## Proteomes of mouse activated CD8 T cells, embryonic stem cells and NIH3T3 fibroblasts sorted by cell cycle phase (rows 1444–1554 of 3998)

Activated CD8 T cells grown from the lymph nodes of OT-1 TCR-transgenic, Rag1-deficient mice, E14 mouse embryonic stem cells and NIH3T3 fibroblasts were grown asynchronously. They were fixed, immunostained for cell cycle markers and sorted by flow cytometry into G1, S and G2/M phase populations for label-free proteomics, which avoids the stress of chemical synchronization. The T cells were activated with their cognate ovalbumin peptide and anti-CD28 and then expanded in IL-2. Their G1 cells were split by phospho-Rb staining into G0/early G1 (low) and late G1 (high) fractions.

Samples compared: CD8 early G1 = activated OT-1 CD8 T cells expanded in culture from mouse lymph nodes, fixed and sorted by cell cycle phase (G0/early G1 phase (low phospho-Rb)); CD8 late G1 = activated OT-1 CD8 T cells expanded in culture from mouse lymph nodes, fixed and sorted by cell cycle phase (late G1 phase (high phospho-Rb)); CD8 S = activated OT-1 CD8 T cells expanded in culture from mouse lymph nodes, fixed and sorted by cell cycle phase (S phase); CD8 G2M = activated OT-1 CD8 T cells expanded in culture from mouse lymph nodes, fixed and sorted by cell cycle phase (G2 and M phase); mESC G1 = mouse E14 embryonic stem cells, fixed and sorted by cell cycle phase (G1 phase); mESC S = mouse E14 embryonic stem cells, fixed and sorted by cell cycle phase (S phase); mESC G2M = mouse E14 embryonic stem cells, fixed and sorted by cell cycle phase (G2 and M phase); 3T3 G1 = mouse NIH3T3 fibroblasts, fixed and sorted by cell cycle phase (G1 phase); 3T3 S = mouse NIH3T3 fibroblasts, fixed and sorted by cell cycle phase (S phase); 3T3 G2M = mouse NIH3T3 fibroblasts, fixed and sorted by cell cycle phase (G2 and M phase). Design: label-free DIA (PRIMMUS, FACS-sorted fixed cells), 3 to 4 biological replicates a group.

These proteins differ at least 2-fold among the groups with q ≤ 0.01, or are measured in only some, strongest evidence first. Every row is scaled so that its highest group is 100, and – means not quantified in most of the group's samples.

symbol	CD8 early G1	CD8 late G1	CD8 S	CD8 G2M	mESC G1	mESC S	mESC G2M	3T3 G1	3T3 S	3T3 G2M
Esyt2	92	88	89	88	43	41	39	100	94	100
Pold1	81	100	97	98	97	97	98	35	38	36
C2cd5	100	99	88	92	57	49	48	22	24	22
Prkaa1	97	99	93	97	51	44	55	91	100	95
Grpel2	25	33	34	33	82	95	100	33	42	35
Tdp1	85	92	96	100	68	81	77	35	33	34
Gpkow	100	93	94	96	50	46	41	62	66	59
Mien1	26	28	23	23	53	88	65	85	100	76
Spc25	34	44	61	74	80	85	100	42	41	55
Edc3	99	98	99	100	78	73	79	46	43	43
Plod2	37	31	25	26	44	41	42	85	92	100
Msra	77	79	82	79	33	30	31	89	96	100
Smad5	–	30	–	37	85	90	97	100	88	86
Blm	35	61	92	94	72	86	100	–	51	56
Osbp	70	73	68	72	36	33	31	100	89	91
Ethe1	74	67	65	60	44	29	34	95	100	96
Rexo2	75	73	71	69	27	25	21	82	100	78
Pcca	65	57	57	58	34	32	26	100	94	97
Bclaf3	42	46	53	54	92	100	84	–	18	–
Klf13	100	99	92	87	26	39	42	44	55	54
Ptcd3	47	46	44	45	97	88	100	66	62	64
Antxr2	37	36	32	28	–	–	–	100	89	92
Rint1	62	60	55	59	–	35	33	96	93	100
Spc24	35	55	76	94	100	97	100	39	50	66
Gna13	100	93	94	97	25	34	36	48	46	47
Hdgfl3	21	21	21	18	–	35	7	100	75	75
Lta4h	100	95	91	92	42	38	42	58	50	52
Scnm1	83	87	93	100	50	46	45	–	28	–
Sav1	–	18	25	24	–	–	–	86	97	100
Smarcd2	93	92	95	100	31	33	35	35	31	32
Igf1r	–	–	–	–	37	–	33	99	100	100
Pcbp3	–	–	–	27	44	37	36	100	94	90
Prkd2	100	82	93	91	–	–	9	48	56	36
Capza1	100	91	85	85	36	39	38	55	56	50
Ncstn	100	84	75	90	34	35	36	65	71	72
Pelp1	44	45	44	46	95	72	100	36	38	38
Q91V76	52	42	39	43	66	71	70	100	94	100
Nol9	55	58	57	58	84	90	100	31	29	29
Aldh4a1	75	52	50	53	94	100	98	37	35	37
Aldh6a1	–	–	14	–	100	84	86	75	55	64
Rilpl2	94	95	92	100	–	–	9	64	46	58
Lrrc57	100	94	99	89	80	71	86	37	40	32
Rpusd4	46	42	40	39	90	94	100	78	80	82
Chmp3	27	28	26	25	58	55	56	97	100	89
Acads	60	46	43	45	78	71	79	100	92	91
Eea1	62	59	57	59	38	29	32	100	96	94
Rab22a	59	54	49	51	34	47	32	93	92	100
Pam16	87	100	99	97	53	63	64	31	38	37
Kirrel1	37	38	40	43	40	32	32	87	100	92
Las1l	48	51	50	50	100	98	95	35	35	37
Adar	98	98	96	100	59	60	60	42	43	39
Kpna2	27	54	68	100	82	68	90	38	49	78
Elovl1	7	9	13	19	–	–	–	100	64	43
Wipf2	–	12	10	–	82	72	66	89	100	88
Dtna	–	–	–	–	44	36	35	100	94	93
Tnfaip8	100	97	95	93	–	18	–	71	76	84
Mphosph8	39	43	43	43	92	100	89	60	67	70
Gtf2h4	62	63	64	65	81	82	100	36	37	40
Ifrd2	81	93	90	89	100	97	95	43	45	51
Egln1	98	93	96	100	34	35	41	75	74	75
Smyd4	–	28	25	24	79	66	100	59	70	70
Trabd	96	90	95	100	–	35	39	82	81	85
Commd2	96	93	88	85	42	42	47	97	100	96
Ndufs2	71	67	66	63	100	88	80	38	33	37
B4galt1	100	89	87	83	51	52	56	38	42	36
Otud7b	45	47	47	48	44	46	45	90	100	93
Nde1	33	47	70	88	64	62	70	60	74	100
Arfgap2	94	95	99	100	44	43	44	86	96	91
Csad	29	27	24	22	89	94	100	87	74	85
Rgs19	94	99	96	100	33	36	39	50	52	51
Mapkapk2	96	99	97	100	40	42	34	95	99	97
Xrcc6	62	63	61	61	95	93	100	48	44	44
Zcchc9	99	99	100	98	60	58	59	29	40	49
Vps37b	94	87	89	89	21	28	25	88	100	90
Stx6	100	90	94	89	29	38	42	91	86	89
Birc5	34	51	78	100	80	73	80	22	31	50
Polg	–	–	14	17	97	100	85	91	73	73
Nedd1	90	94	97	100	46	47	43	65	68	69
Tor1b	45	40	41	41	40	48	41	100	99	95
Synrg	100	93	94	99	47	37	42	83	86	82
Rnf214	44	46	48	48	51	53	54	96	99	100
Cyb5a	98	88	84	82	34	35	36	100	99	97
Ubr7	54	68	69	68	83	92	100	34	52	41
Afg2a	46	49	48	48	99	100	96	33	34	35
Gtf2f2	99	99	100	97	41	43	41	50	50	50
Mcph1	38	49	52	56	78	76	100	–	22	23
Srxn1	15	22	20	8	28	31	26	100	100	93
Slbp	27	87	73	34	49	58	26	41	100	28
Degs1	90	100	96	99	21	41	28	38	61	52
Acox1	36	28	25	28	53	52	49	100	97	96
Gtf2e2	44	46	46	44	97	97	100	40	40	42
Kat7	46	47	48	49	99	97	100	45	43	41
Pdf	31	34	39	37	75	67	64	100	91	92
Ptdss2	27	25	24	25	81	100	85	35	32	25
Polr3f	93	92	99	100	88	86	97	39	40	47
Gpn2	–	77	100	–	–	18	9	–	–	–
Ldlrap1	19	22	19	21	48	61	62	100	76	78
Gpr108	34	40	36	35	–	–	24	100	79	88
Galk2	90	76	75	77	40	40	43	100	89	87
Tgs1	43	51	52	54	100	95	96	25	24	33
Abhd4	22	–	–	11	–	–	31	100	55	97
Rarg	51	–	64	45	72	95	100	20	18	19
Pogz	43	40	41	40	98	100	98	57	57	55
Engase	72	62	62	61	78	69	100	21	22	–
Camk1d	47	46	49	49	36	31	39	100	94	91
Abcd1	100	85	83	85	30	30	38	44	46	44
Btrc	–	–	–	–	83	86	100	–	19	19
Naga	29	20	24	27	–	18	13	92	100	87
Ctdsp1	62	67	70	65	35	44	29	100	91	92
Ddx27	81	84	85	83	100	100	99	44	50	45
Med31	34	17	38	42	56	64	100	53	54	64